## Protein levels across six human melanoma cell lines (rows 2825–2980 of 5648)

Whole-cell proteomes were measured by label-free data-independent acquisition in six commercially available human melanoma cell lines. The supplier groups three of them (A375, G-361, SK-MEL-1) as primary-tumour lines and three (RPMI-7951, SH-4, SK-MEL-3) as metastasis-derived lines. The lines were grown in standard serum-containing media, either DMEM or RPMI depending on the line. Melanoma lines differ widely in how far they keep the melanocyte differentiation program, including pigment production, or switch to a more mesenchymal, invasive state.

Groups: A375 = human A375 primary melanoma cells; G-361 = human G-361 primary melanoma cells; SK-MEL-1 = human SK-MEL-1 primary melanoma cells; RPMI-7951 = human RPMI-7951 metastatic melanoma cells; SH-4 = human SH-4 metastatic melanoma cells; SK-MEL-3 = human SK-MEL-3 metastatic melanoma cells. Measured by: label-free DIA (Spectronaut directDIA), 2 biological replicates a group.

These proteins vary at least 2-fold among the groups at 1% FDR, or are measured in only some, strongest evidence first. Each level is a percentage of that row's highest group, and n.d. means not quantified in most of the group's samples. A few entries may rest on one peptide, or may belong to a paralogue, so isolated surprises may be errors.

Vacuolar protein sorting-associated protein 8 homolog (VPS8): A375 = 39, G-361 = 100, SK-MEL-1 = 63, RPMI-7951 = 31, SH-4 = 67, SK-MEL-3 = 58; Constitutive coactivator of peroxisome proliferator-activated receptor gamma (FAM120B): A375 = 72, G-361 = 100, SK-MEL-1 = 48, RPMI-7951 = 88, SH-4 = 32, SK-MEL-3 = 93; Sphingolipid delta(4)-desaturase DES1 (DEGS1): A375 = 19, G-361 = 18, SK-MEL-1 = 46, RPMI-7951 = 69, SH-4 = 65, SK-MEL-3 = 100; SH3 domain-containing protein 19 (SH3D19): A375 = 65, G-361 = 41, SK-MEL-1 = 76, RPMI-7951 = 28, SH-4 = 100, SK-MEL-3 = 27; Eukaryotic translation initiation factor 5A-2 (EIF5A2): A375 = 19, G-361 = 100, SK-MEL-1 = 79, RPMI-7951 = 34, SH-4 = 47, SK-MEL-3 = 58; Intraflagellar transport protein 52 homolog (IFT52): A375 = 100, G-361 = 25, SK-MEL-1 = 31, RPMI-7951 = 65, SH-4 = 25, SK-MEL-3 = 52; Protein SPT2 homolog (SPTY2D1): A375 = 33, G-361 = 93, SK-MEL-1 = 41, RPMI-7951 = 100, SH-4 = 19, SK-MEL-3 = 57; Myelin protein zero-like protein 1 (MPZL1): A375 = 56, G-361 = 100, SK-MEL-1 = 25, RPMI-7951 = 95, SH-4 = 77, SK-MEL-3 = 88; Myocyte-specific enhancer factor 2D (MEF2D): A375 = 57, G-361 = 100, SK-MEL-1 = 32, RPMI-7951 = 48, SH-4 = 75, SK-MEL-3 = 60; Nucleoside diphosphate kinase B (NME2): A375 = 48, G-361 = 65, SK-MEL-1 = 100, RPMI-7951 = 35, SH-4 = 79, SK-MEL-3 = 78; Calcium load-activated calcium channel (TMCO1): A375 = 20, G-361 = 33, SK-MEL-1 = 44, RPMI-7951 = 57, SH-4 = 49, SK-MEL-3 = 100; Phospholipid phosphatase 3 (PLPP3): A375 = 36, G-361 = 100, SK-MEL-1 = 25, RPMI-7951 = 82, SH-4 = 74, SK-MEL-3 = 47; CUGBP Elav-like family member 1 (CELF1): A375 = 91, G-361 = 53, SK-MEL-1 = 36, RPMI-7951 = 100, SH-4 = 55, SK-MEL-3 = 42; Cyclin-dependent kinase 2-interacting protein (CINP): A375 = 100, G-361 = 63, SK-MEL-1 = 44, RPMI-7951 = 62, SH-4 = 60, SK-MEL-3 = 23; V-type proton ATPase catalytic subunit A (ATP6V1A): A375 = 40, G-361 = 53, SK-MEL-1 = 64, RPMI-7951 = 33, SH-4 = 54, SK-MEL-3 = 100; FK506-binding protein 15 (FKBP15): A375 = 42, G-361 = 72, SK-MEL-1 = 32, RPMI-7951 = 40, SH-4 = 45, SK-MEL-3 = 100; Adenosine 3'-phospho 5'-phosphosulfate transporter 2 (SLC35B3): A375 = 17, G-361 = 52, SK-MEL-1 = 33, RPMI-7951 = 100, SH-4 = 19, SK-MEL-3 = 27; TNF receptor-associated factor 5 (TRAF5): A375 = 82, G-361 = 17, SK-MEL-1 = 15, RPMI-7951 = 32, SH-4 = 100, SK-MEL-3 = 65.
Bifunctional methylenetetrahydrofolate dehydrogenase/cyclohydrolase, mitochondrial (MTHFD2): A375 = 89, G-361 = 86, SK-MEL-1 = 100, RPMI-7951 = 22, SH-4 = 94, SK-MEL-3 = 90; Protein FAM89A (FAM89A): A375 = 100, G-361 = 38, SK-MEL-1 = 36, RPMI-7951 = 41, SH-4 = 78, SK-MEL-3 = 35; Dihydropyrimidinase-related protein 1 (CRMP1): A375 = 25, G-361 = 26, SK-MEL-1 = 15, RPMI-7951 = 100, SH-4 = 24, SK-MEL-3 = 16; tRNA-specific adenosine deaminase 2 (ADAT2): A375 = 93, G-361 = 61, SK-MEL-1 = 18, RPMI-7951 = 63, SH-4 = 47, SK-MEL-3 = 100; Tonsoku-like protein (TONSL): A375 = 43, G-361 = 26, SK-MEL-1 = 77, RPMI-7951 = 70, SH-4 = 100, SK-MEL-3 = 61; Outer kinetochore KNL1 complex subunit ZWINT (ZWINT): A375 = 25, G-361 = 21, SK-MEL-1 = 100, RPMI-7951 = 43, SH-4 = 84, SK-MEL-3 = 24; Histidine--tRNA ligase, mitochondrial (HARS2): A375 = 69, G-361 = 34, SK-MEL-1 = 47, RPMI-7951 = 28, SH-4 = 68, SK-MEL-3 = 100; O-phosphoseryl-tRNA(Sec) selenium transferase (SEPSECS): A375 = 100, G-361 = 36, SK-MEL-1 = 96, RPMI-7951 = 30, SH-4 = 35, SK-MEL-3 = 26; Glucosamine-6-phosphate deaminase 2 (GNPDA2): A375 = 56, G-361 = 44, SK-MEL-1 = 100, RPMI-7951 = 33, SH-4 = 36, SK-MEL-3 = 37; Rho GTPase-activating protein 29 (ARHGAP29): A375 = n.d., G-361 = 26, SK-MEL-1 = n.d., RPMI-7951 = 100, SH-4 = 27, SK-MEL-3 = 14; Serine incorporator 1 (SERINC1): A375 = 25, G-361 = 45, SK-MEL-1 = 40, RPMI-7951 = 40, SH-4 = 26, SK-MEL-3 = 100; Copper homeostasis protein cutC homolog (CUTC): A375 = 88, G-361 = 58, SK-MEL-1 = 54, RPMI-7951 = 100, SH-4 = 64, SK-MEL-3 = 32; ATP-binding cassette sub-family C member 10 (ABCC10): A375 = n.d., G-361 = 21, SK-MEL-1 = 10, RPMI-7951 = 16, SH-4 = 100, SK-MEL-3 = 76; Melanoma-associated antigen 3 (MAGEA3): A375 = 68, G-361 = 100, SK-MEL-1 = 53, RPMI-7951 = 49, SH-4 = 28, SK-MEL-3 = n.d.; ADP-ribose pyrophosphatase, mitochondrial (NUDT9): A375 = 37, G-361 = 97, SK-MEL-1 = 84, RPMI-7951 = 37, SH-4 = 100, SK-MEL-3 = 69; Nck-associated protein 5-like (NCKAP5L): A375 = 31, G-361 = 100, SK-MEL-1 = 20, RPMI-7951 = 42, SH-4 = 52, SK-MEL-3 = 58; Probable glutathione peroxidase 8 (GPX8): A375 = 16, G-361 = 67, SK-MEL-1 = 9, RPMI-7951 = 100, SH-4 = 71, SK-MEL-3 = 64; Bisphosphoglycerate mutase (BPGM): A375 = 40, G-361 = 100, SK-MEL-1 = 46, RPMI-7951 = 64, SH-4 = 34, SK-MEL-3 = 36.
Centromere protein C (CENPC): A375 = 38, G-361 = 29, SK-MEL-1 = 40, RPMI-7951 = 100, SH-4 = 40, SK-MEL-3 = 46; Paladin (PALD1): A375 = 48, G-361 = n.d., SK-MEL-1 = 100, RPMI-7951 = n.d., SH-4 = 17, SK-MEL-3 = 36; Large ribosomal subunit protein bL27m (MRPL27): A375 = 67, G-361 = 95, SK-MEL-1 = 98, RPMI-7951 = 36, SH-4 = 97, SK-MEL-3 = 100; Coronin-2B (CORO2B): A375 = 84, G-361 = n.d., SK-MEL-1 = 45, RPMI-7951 = 100, SH-4 = 22, SK-MEL-3 = n.d.; Choline/ethanolamine kinase (CHKB): A375 = 58, G-361 = 53, SK-MEL-1 = 100, RPMI-7951 = 65, SH-4 = 37, SK-MEL-3 = 25; Gamma-aminobutyric acid receptor-associated protein-like 1 (GABARAPL1): A375 = 55, G-361 = 65, SK-MEL-1 = 100, RPMI-7951 = 36, SH-4 = 24, SK-MEL-3 = 82; Transmembrane protein 263 (TMEM263): A375 = 83, G-361 = 100, SK-MEL-1 = 34, RPMI-7951 = 50, SH-4 = 35, SK-MEL-3 = 65; Sterol-4-alpha-carboxylate 3-dehydrogenase, decarboxylating (NSDHL): A375 = 23, G-361 = 77, SK-MEL-1 = 82, RPMI-7951 = 40, SH-4 = 74, SK-MEL-3 = 100; Serine/threonine-protein kinase RIO3 (RIOK3): A375 = 93, G-361 = 90, SK-MEL-1 = 33, RPMI-7951 = 59, SH-4 = 38, SK-MEL-3 = 100; DnaJ homolog subfamily C member 13 (DNAJC13): A375 = 38, G-361 = 68, SK-MEL-1 = 100, RPMI-7951 = 66, SH-4 = 98, SK-MEL-3 = 50; Dehydrogenase/reductase SDR family member 1 (DHRS1): A375 = 23, G-361 = 37, SK-MEL-1 = 29, RPMI-7951 = 20, SH-4 = 29, SK-MEL-3 = 100; TBC1 domain family member 10A (TBC1D10A): A375 = 30, G-361 = 65, SK-MEL-1 = 100, RPMI-7951 = 44, SH-4 = 46, SK-MEL-3 = 56; Beta-glucuronidase (GUSB): A375 = 37, G-361 = 40, SK-MEL-1 = 30, RPMI-7951 = 52, SH-4 = 100, SK-MEL-3 = 54; Lysine-specific demethylase 5A (KDM5A): A375 = 42, G-361 = 16, SK-MEL-1 = 100, RPMI-7951 = 51, SH-4 = 19, SK-MEL-3 = 18; Dual specificity protein phosphatase 10 (DUSP10): A375 = 39, G-361 = 49, SK-MEL-1 = 36, RPMI-7951 = 16, SH-4 = 100, SK-MEL-3 = 21; Cullin-7 (CUL7): A375 = 100, G-361 = 79, SK-MEL-1 = 42, RPMI-7951 = 59, SH-4 = 62, SK-MEL-3 = 27; BSD domain-containing protein 1 (BSDC1): A375 = 30, G-361 = 55, SK-MEL-1 = 29, RPMI-7951 = 53, SH-4 = 30, SK-MEL-3 = 100; Zinc finger FYVE domain-containing protein 26 (ZFYVE26): A375 = 29, G-361 = 56, SK-MEL-1 = 63, RPMI-7951 = 31, SH-4 = 52, SK-MEL-3 = 100.
Nexilin (NEXN): A375 = 22, G-361 = 10, SK-MEL-1 = 62, RPMI-7951 = 100, SH-4 = 27, SK-MEL-3 = 35; Myosin-11 (MYH11): A375 = 17, G-361 = 45, SK-MEL-1 = 33, RPMI-7951 = 100, SH-4 = 18, SK-MEL-3 = 32; PDZ and LIM domain protein 5 (PDLIM5): A375 = 47, G-361 = 39, SK-MEL-1 = 56, RPMI-7951 = 100, SH-4 = 67, SK-MEL-3 = 33; TRPM8 channel-associated factor 2 (TCAF2): A375 = 100, G-361 = 9, SK-MEL-1 = 32, RPMI-7951 = 41, SH-4 = 29, SK-MEL-3 = 28; tRNA (cytidine(32)/guanosine(34)-2'-O)-methyltransferase (FTSJ1): A375 = 100, G-361 = 33, SK-MEL-1 = 31, RPMI-7951 = 50, SH-4 = 39, SK-MEL-3 = 28; Glutamate dehydrogenase 1, mitochondrial (GLUD1): A375 = 72, G-361 = 53, SK-MEL-1 = 51, RPMI-7951 = 100, SH-4 = 35, SK-MEL-3 = 61; Calcyclin-binding protein (CACYBP): A375 = 100, G-361 = 39, SK-MEL-1 = 55, RPMI-7951 = 41, SH-4 = 93, SK-MEL-3 = 38; Myosin light chain 6B (MYL6B): A375 = 34, G-361 = 67, SK-MEL-1 = 40, RPMI-7951 = 100, SH-4 = 36, SK-MEL-3 = 50; DNA primase small subunit (PRIM1): A375 = 29, G-361 = 35, SK-MEL-1 = 70, RPMI-7951 = 46, SH-4 = 100, SK-MEL-3 = 32; ADP-dependent glucokinase (ADPGK): A375 = 37, G-361 = 55, SK-MEL-1 = 37, RPMI-7951 = 80, SH-4 = 50, SK-MEL-3 = 100; General transcription factor II-I (GTF2I): A375 = 57, G-361 = 51, SK-MEL-1 = 38, RPMI-7951 = 68, SH-4 = 100, SK-MEL-3 = 95; Vacuolar protein sorting-associated protein 11 homolog (VPS11): A375 = 50, G-361 = 76, SK-MEL-1 = 100, RPMI-7951 = 36, SH-4 = 55, SK-MEL-3 = 88; Coiled-coil domain-containing protein 91 (CCDC91): A375 = 87, G-361 = 100, SK-MEL-1 = 38, RPMI-7951 = 56, SH-4 = 24, SK-MEL-3 = 32; Sorbin and SH3 domain-containing protein 2 (SORBS2): A375 = 100, G-361 = 52, SK-MEL-1 = 22, RPMI-7951 = 84, SH-4 = 10, SK-MEL-3 = 13; Pleckstrin homology domain-containing family A member 5 (PLEKHA5): A375 = 29, G-361 = 100, SK-MEL-1 = 35, RPMI-7951 = 46, SH-4 = 33, SK-MEL-3 = 68; Farnesyl pyrophosphate synthase (FDPS): A375 = 30, G-361 = 67, SK-MEL-1 = 51, RPMI-7951 = 27, SH-4 = 100, SK-MEL-3 = 47; Dual specificity protein kinase CLK3 (CLK3): A375 = 100, G-361 = 60, SK-MEL-1 = 45, RPMI-7951 = 64, SH-4 = 33, SK-MEL-3 = 44; H(+)/Cl(-) exchange transporter 6 (CLCN6): A375 = 32, G-361 = 28, SK-MEL-1 = 27, RPMI-7951 = 65, SH-4 = 23, SK-MEL-3 = 100.
Protein CREG1 (CREG1): A375 = 34, G-361 = 100, SK-MEL-1 = 26, RPMI-7951 = 28, SH-4 = 46, SK-MEL-3 = 93; Surfeit locus protein 4 (SURF4): A375 = 47, G-361 = 100, SK-MEL-1 = 19, RPMI-7951 = 63, SH-4 = 61, SK-MEL-3 = 68; Charged multivesicular body protein 1a (CHMP1A): A375 = 60, G-361 = 55, SK-MEL-1 = 81, RPMI-7951 = 100, SH-4 = 70, SK-MEL-3 = 31; Cytochrome c oxidase assembly factor 5 (COA5): A375 = 43, G-361 = 100, SK-MEL-1 = 88, RPMI-7951 = 29, SH-4 = 49, SK-MEL-3 = 61; Nuclear receptor corepressor 2 (NCOR2): A375 = 67, G-361 = 32, SK-MEL-1 = 87, RPMI-7951 = 38, SH-4 = 100, SK-MEL-3 = 39; STE20-like serine/threonine-protein kinase (SLK): A375 = 91, G-361 = 43, SK-MEL-1 = 80, RPMI-7951 = 100, SH-4 = 53, SK-MEL-3 = 39; Lipid droplet-associated hydrolase (LDAH): A375 = 37, G-361 = 58, SK-MEL-1 = 38, RPMI-7951 = 46, SH-4 = 100, SK-MEL-3 = 57; UV-stimulated scaffold protein A (UVSSA): A375 = 81, G-361 = 30, SK-MEL-1 = 100, RPMI-7951 = 33, SH-4 = 17, SK-MEL-3 = 37; Protein S100-A11 (S100A11): A375 = 64, G-361 = 100, SK-MEL-1 = 35, RPMI-7951 = 92, SH-4 = 47, SK-MEL-3 = 64; E3 ubiquitin-protein ligase DZIP3 (DZIP3): A375 = 55, G-361 = 100, SK-MEL-1 = 48, RPMI-7951 = 37, SH-4 = 31, SK-MEL-3 = 26; Ubiquitin-associated domain-containing protein 1 (UBAC1): A375 = 88, G-361 = 100, SK-MEL-1 = 88, RPMI-7951 = 33, SH-4 = 65, SK-MEL-3 = 43; NOP protein chaperone 1 (NOPCHAP1): A375 = 62, G-361 = 100, SK-MEL-1 = 30, RPMI-7951 = 33, SH-4 = 50, SK-MEL-3 = 90; FAD synthase (FLAD1): A375 = 100, G-361 = 91, SK-MEL-1 = 48, RPMI-7951 = 37, SH-4 = 83, SK-MEL-3 = 50; Multivesicular body subunit 12A (MVB12A): A375 = 100, G-361 = 75, SK-MEL-1 = 63, RPMI-7951 = 58, SH-4 = 34, SK-MEL-3 = 42; Centriolin (CNTRL): A375 = 100, G-361 = 18, SK-MEL-1 = n.d., RPMI-7951 = 30, SH-4 = 13, SK-MEL-3 = n.d.; Nonsense-mediated mRNA decay factor SMG9 (SMG9): A375 = 67, G-361 = 35, SK-MEL-1 = 100, RPMI-7951 = 42, SH-4 = 43, SK-MEL-3 = 47; Plasma membrane calcium-transporting ATPase 1 (ATP2B1): A375 = 63, G-361 = 49, SK-MEL-1 = 29, RPMI-7951 = 68, SH-4 = 100, SK-MEL-3 = 27; Dehydrogenase/reductase SDR family member 4 (DHRS4): A375 = 59, G-361 = 71, SK-MEL-1 = 17, RPMI-7951 = 100, SH-4 = 89, SK-MEL-3 = 78.
CLIP-associating protein 2 (CLASP2): A375 = 44, G-361 = 50, SK-MEL-1 = 49, RPMI-7951 = 33, SH-4 = 100, SK-MEL-3 = 36; TP53-regulated inhibitor of apoptosis 1 (TRIAP1): A375 = 56, G-361 = 60, SK-MEL-1 = 100, RPMI-7951 = 26, SH-4 = 31, SK-MEL-3 = 51; Mast/stem cell growth factor receptor Kit (KIT): A375 = n.d., G-361 = n.d., SK-MEL-1 = 17, RPMI-7951 = 50, SH-4 = n.d., SK-MEL-3 = 100; NFATC2-interacting protein (NFATC2IP): A375 = 56, G-361 = 59, SK-MEL-1 = 100, RPMI-7951 = 33, SH-4 = 56, SK-MEL-3 = 73; Signal transducer and activator of transcription 3 (STAT3): A375 = 32, G-361 = 48, SK-MEL-1 = 53, RPMI-7951 = 53, SH-4 = 41, SK-MEL-3 = 100; Heterogeneous nuclear ribonucleoprotein A3 (HNRNPA3): A375 = 40, G-361 = 80, SK-MEL-1 = 63, RPMI-7951 = 100, SH-4 = 65, SK-MEL-3 = 36; F-box-like/WD repeat-containing protein TBL1X (TBL1X): A375 = 96, G-361 = 56, SK-MEL-1 = 52, RPMI-7951 = 100, SH-4 = 55, SK-MEL-3 = 35; Trimeric intracellular cation channel type B (TMEM38B): A375 = 18, G-361 = 100, SK-MEL-1 = 39, RPMI-7951 = 39, SH-4 = 35, SK-MEL-3 = 50; Mitofusin-2 (MFN2): A375 = 47, G-361 = 84, SK-MEL-1 = 80, RPMI-7951 = 59, SH-4 = 36, SK-MEL-3 = 100; Protein angel homolog 1 (ANGEL1): A375 = 40, G-361 = 30, SK-MEL-1 = 100, RPMI-7951 = 52, SH-4 = 50, SK-MEL-3 = 64; Protein SSXT (SS18): A375 = 100, G-361 = 73, SK-MEL-1 = 53, RPMI-7951 = 92, SH-4 = 40, SK-MEL-3 = 33; Rab GTPase-binding effector protein 1 (RABEP1): A375 = 91, G-361 = 38, SK-MEL-1 = 100, RPMI-7951 = 36, SH-4 = 65, SK-MEL-3 = 89; Astrocytic phosphoprotein PEA-15 (PEA15): A375 = 35, G-361 = 98, SK-MEL-1 = 51, RPMI-7951 = 52, SH-4 = 59, SK-MEL-3 = 100; Methionine aminopeptidase 1 (METAP1): A375 = 71, G-361 = 32, SK-MEL-1 = 39, RPMI-7951 = 56, SH-4 = 100, SK-MEL-3 = 32; E3 ubiquitin-protein ligase RNF113A (RNF113A): A375 = 82, G-361 = 100, SK-MEL-1 = 65, RPMI-7951 = 46, SH-4 = 33, SK-MEL-3 = 77; Diacylglycerol lipase-beta (DAGLB): A375 = 37, G-361 = 42, SK-MEL-1 = 27, RPMI-7951 = 56, SH-4 = 19, SK-MEL-3 = 100; Engulfment and cell motility protein 2 (ELMO2): A375 = 34, G-361 = 77, SK-MEL-1 = 96, RPMI-7951 = 98, SH-4 = 100, SK-MEL-3 = 93; Dual specificity mitogen-activated protein kinase kinase 4 (MAP2K4): A375 = 71, G-361 = 34, SK-MEL-1 = 100, RPMI-7951 = 40, SH-4 = 79, SK-MEL-3 = 67.
Ceramide glucosyltransferase (UGCG): A375 = 10, G-361 = 62, SK-MEL-1 = 54, RPMI-7951 = 19, SH-4 = 13, SK-MEL-3 = 100; RNA-binding protein 28 (RBM28): A375 = 60, G-361 = 100, SK-MEL-1 = 46, RPMI-7951 = 38, SH-4 = 50, SK-MEL-3 = 96; Calnexin (CANX): A375 = 20, G-361 = 27, SK-MEL-1 = 53, RPMI-7951 = 34, SH-4 = 56, SK-MEL-3 = 100; Alpha-aminoadipic semialdehyde dehydrogenase (ALDH7A1): A375 = 89, G-361 = 41, SK-MEL-1 = 100, RPMI-7951 = 89, SH-4 = 85, SK-MEL-3 = 39; G-protein-signaling modulator 1 (GPSM1): A375 = 100, G-361 = 48, SK-MEL-1 = 48, RPMI-7951 = 36, SH-4 = 42, SK-MEL-3 = 33; 3-oxoacyl-[acyl-carrier-protein] reductase (CBR4): A375 = 62, G-361 = 100, SK-MEL-1 = 83, RPMI-7951 = 42, SH-4 = 71, SK-MEL-3 = 31; Ankyrin repeat domain-containing protein 50 (ANKRD50): A375 = 100, G-361 = 25, SK-MEL-1 = 17, RPMI-7951 = 27, SH-4 = 54, SK-MEL-3 = 17; Coiled-coil domain-containing protein 127 (CCDC127): A375 = 30, G-361 = 86, SK-MEL-1 = 100, RPMI-7951 = 36, SH-4 = 44, SK-MEL-3 = 91; Integrin beta-8 (ITGB8): A375 = 26, G-361 = 33, SK-MEL-1 = 25, RPMI-7951 = 97, SH-4 = 27, SK-MEL-3 = 100; DNA damage-binding protein 1 (DDB1): A375 = 56, G-361 = 63, SK-MEL-1 = 71, RPMI-7951 = 47, SH-4 = 38, SK-MEL-3 = 100; Tubulin-specific chaperone E (TBCE): A375 = 100, G-361 = 36, SK-MEL-1 = 70, RPMI-7951 = 49, SH-4 = 69, SK-MEL-3 = 51; Peptidyl-prolyl cis-trans isomerase-like 4 (PPIL4): A375 = 73, G-361 = 54, SK-MEL-1 = 48, RPMI-7951 = 100, SH-4 = 29, SK-MEL-3 = 79; Inhibitor of nuclear factor kappa-B kinase subunit alpha (CHUK): A375 = 100, G-361 = 41, SK-MEL-1 = 92, RPMI-7951 = 44, SH-4 = 84, SK-MEL-3 = 34; SWI/SNF complex subunit SMARCC1 (SMARCC1): A375 = 90, G-361 = 52, SK-MEL-1 = 40, RPMI-7951 = 100, SH-4 = 42, SK-MEL-3 = 34; Ubiquitin carboxyl-terminal hydrolase MINDY-3 (MINDY3): A375 = 48, G-361 = 59, SK-MEL-1 = 72, RPMI-7951 = 50, SH-4 = 33, SK-MEL-3 = 100; Non-lysosomal glucosylceramidase (GBA2): A375 = 87, G-361 = 45, SK-MEL-1 = 63, RPMI-7951 = 28, SH-4 = 100, SK-MEL-3 = 63; Transcription factor Dp-2 (TFDP2): A375 = 78, G-361 = 100, SK-MEL-1 = 44, RPMI-7951 = 89, SH-4 = 71, SK-MEL-3 = 18; Tsukushi (TSKU): A375 = 42, G-361 = 63, SK-MEL-1 = 100, RPMI-7951 = 29, SH-4 = 37, SK-MEL-3 = 71.
Neurobeachin-like protein 1 (NBEAL1): A375 = 28, G-361 = 100, SK-MEL-1 = 50, RPMI-7951 = 46, SH-4 = 41, SK-MEL-3 = 40; Sodium/hydrogen exchanger 1 (SLC9A1): A375 = 29, G-361 = 43, SK-MEL-1 = 27, RPMI-7951 = 79, SH-4 = 38, SK-MEL-3 = 100; Serine/threonine-protein phosphatase 2B catalytic subunit beta isoform (PPP3CB): A375 = 58, G-361 = 46, SK-MEL-1 = 100, RPMI-7951 = 79, SH-4 = 74, SK-MEL-3 = 24; Neudesin (NENF): A375 = 65, G-361 = 35, SK-MEL-1 = 55, RPMI-7951 = 46, SH-4 = 68, SK-MEL-3 = 100; Phosphatidylserine decarboxylase proenzyme, mitochondrial (PISD): A375 = 49, G-361 = 100, SK-MEL-1 = 44, RPMI-7951 = 60, SH-4 = 24, SK-MEL-3 = 58; Cyclin-K (CCNK): A375 = 91, G-361 = 100, SK-MEL-1 = 32, RPMI-7951 = 99, SH-4 = 62, SK-MEL-3 = 79; Dimethyladenosine transferase 2, mitochondrial (TFB2M): A375 = 99, G-361 = 42, SK-MEL-1 = 51, RPMI-7951 = 34, SH-4 = 100, SK-MEL-3 = 70; Protein FAM184B (FAM184B): A375 = 80, G-361 = 67, SK-MEL-1 = 71, RPMI-7951 = 31, SH-4 = 92, SK-MEL-3 = 100; Protein bicaudal D homolog 1 (BICD1): A375 = 45, G-361 = 100, SK-MEL-1 = 31, RPMI-7951 = 68, SH-4 = 38, SK-MEL-3 = 47; Solute carrier family 35 member F5 (SLC35F5): A375 = 12, G-361 = 33, SK-MEL-1 = 36, RPMI-7951 = 45, SH-4 = 39, SK-MEL-3 = 100; Cyclic GMP-AMP phosphodiesterase SMPDL3A (SMPDL3A): A375 = 10, G-361 = 74, SK-MEL-1 = 71, RPMI-7951 = 28, SH-4 = 27, SK-MEL-3 = 100; Sestrin-2 (SESN2): A375 = 53, G-361 = 70, SK-MEL-1 = 88, RPMI-7951 = 79, SH-4 = 25, SK-MEL-3 = 100; Protein SCO2 homolog, mitochondrial (SCO2): A375 = 32, G-361 = 100, SK-MEL-1 = 65, RPMI-7951 = 28, SH-4 = 26, SK-MEL-3 = 74; Zinc finger protein 460 (ZNF460): A375 = 100, G-361 = 19, SK-MEL-1 = 52, RPMI-7951 = 73, SH-4 = 30, SK-MEL-3 = 21; Testis-expressed protein 264 (TEX264): A375 = 23, G-361 = 30, SK-MEL-1 = 38, RPMI-7951 = 31, SH-4 = 75, SK-MEL-3 = 100; Heterogeneous nuclear ribonucleoprotein U-like protein 1 (HNRNPUL1): A375 = 75, G-361 = 69, SK-MEL-1 = 50, RPMI-7951 = 100, SH-4 = 34, SK-MEL-3 = 37; Uncharacterized protein KIAA2013 (KIAA2013): A375 = 34, G-361 = 91, SK-MEL-1 = 51, RPMI-7951 = 100, SH-4 = 39, SK-MEL-3 = 51; Optic atrophy 3 protein (OPA3): A375 = 100, G-361 = 28, SK-MEL-1 = 68, RPMI-7951 = 90, SH-4 = 55, SK-MEL-3 = 64.
Telomeric repeat-binding factor 2-interacting protein 1 (TERF2IP): A375 = 100, G-361 = 36, SK-MEL-1 = 68, RPMI-7951 = 56, SH-4 = 41, SK-MEL-3 = 40; Liprin-alpha-3 (PPFIA3): A375 = 28, G-361 = 100, SK-MEL-1 = n.d., RPMI-7951 = 24, SH-4 = 29, SK-MEL-3 = 31; Zinc finger protein 703 (ZNF703): A375 = 13, G-361 = 65, SK-MEL-1 = 100, RPMI-7951 = 65, SH-4 = 53, SK-MEL-3 = 56; Iron-sulfur cluster assembly enzyme ISCU (ISCU): A375 = 29, G-361 = 100, SK-MEL-1 = 88, RPMI-7951 = 38, SH-4 = 44, SK-MEL-3 = 37; NAD-dependent protein deacetylase sirtuin-3, mitochondrial (SIRT3): A375 = 42, G-361 = 62, SK-MEL-1 = 42, RPMI-7951 = 33, SH-4 = 50, SK-MEL-3 = 100; Phosphatidylinositol 4,5-bisphosphate 3-kinase catalytic subunit beta isoform (PIK3CB): A375 = 78, G-361 = 100, SK-MEL-1 = 90, RPMI-7951 = 37, SH-4 = 70, SK-MEL-3 = 32; E3 ubiquitin-protein ligase FANCL (FANCL): A375 = 26, G-361 = 23, SK-MEL-1 = 19, RPMI-7951 = 15, SH-4 = 100, SK-MEL-3 = 14; Capping protein-inhibiting regulator of actin dynamics (CRACD): A375 = 43, G-361 = 62, SK-MEL-1 = 100, RPMI-7951 = 22, SH-4 = 26, SK-MEL-3 = 23; DNA/RNA-binding protein KIN17 (KIN): A375 = 44, G-361 = 36, SK-MEL-1 = 54, RPMI-7951 = 100, SH-4 = 37, SK-MEL-3 = 38; Tropomodulin-3 (TMOD3): A375 = 46, G-361 = 47, SK-MEL-1 = 54, RPMI-7951 = 100, SH-4 = 39, SK-MEL-3 = 34; Acylamino-acid-releasing enzyme (APEH): A375 = 68, G-361 = 100, SK-MEL-1 = 91, RPMI-7951 = 37, SH-4 = 80, SK-MEL-3 = 85; PRKC apoptosis WT1 regulator protein (PAWR): A375 = 100, G-361 = 74, SK-MEL-1 = 96, RPMI-7951 = 85, SH-4 = 42, SK-MEL-3 = 35.